Title: Polar metabolites in wild-type and Ankrd55-deficient mouse CD4+ T cells under Th0 and Th17 conditions (HILIC negative mode)

CD4+ T cells were isolated as naive cells from wild-type and Ankrd55-knockout mice and stimulated through CD3 and CD28 for three days. They were kept either in plain medium (Th0) or with IL-6 plus TGF-β1, which steers them toward the IL-17-producing Th17 fate. ANKRD55 is a mitochondria-associated protein encoded at an autoimmune risk locus, and its loss reduces T cell proliferation and Th17 cytokine output. Methanol extracts were analysed by hydrophilic-interaction LC-MS in negative ion mode.

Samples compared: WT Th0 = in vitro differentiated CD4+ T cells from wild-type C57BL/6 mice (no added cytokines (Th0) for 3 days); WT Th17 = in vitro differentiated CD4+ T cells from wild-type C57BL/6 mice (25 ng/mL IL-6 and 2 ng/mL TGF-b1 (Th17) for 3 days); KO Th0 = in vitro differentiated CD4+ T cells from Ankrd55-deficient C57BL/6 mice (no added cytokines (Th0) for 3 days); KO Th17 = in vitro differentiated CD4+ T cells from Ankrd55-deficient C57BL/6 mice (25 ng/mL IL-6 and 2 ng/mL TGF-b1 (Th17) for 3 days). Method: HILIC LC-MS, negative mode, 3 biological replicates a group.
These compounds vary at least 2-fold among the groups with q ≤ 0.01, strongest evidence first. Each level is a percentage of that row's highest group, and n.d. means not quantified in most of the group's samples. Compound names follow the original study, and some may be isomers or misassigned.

Compound	WT Th0	WT Th17	KO Th0	KO Th17
Pentose phosphate	5	49	6	100
Uridine	6	49	7	100
Uracil	9	65	11	100
ATP	83	15	100	9
Cytidine	10	67	16	100
Ribitol	91	31	100	43
Hexose bisphosphate	20	61	32	100
ADP	94	38	100	35
Xanthine	84	48	100	38
CMP	46	72	59	100
UMP	47	68	51	100
Glutathione disulfide	31	100	97	96
Adenine	100	44	96	38
dTMP	57	39	82	100
N-Acetylglutamic acid	48	82	63	100

Pyrimidine nucleosides and related compounds are highest in knockout Th17 cells, at about 1.4 to 2 times their level in wild-type Th17 cells. These include uridine, uracil, cytidine, pentose phosphate, CMP and UMP. ATP and ADP run the other way and are higher in Th0 than in Th17 cells of either genotype.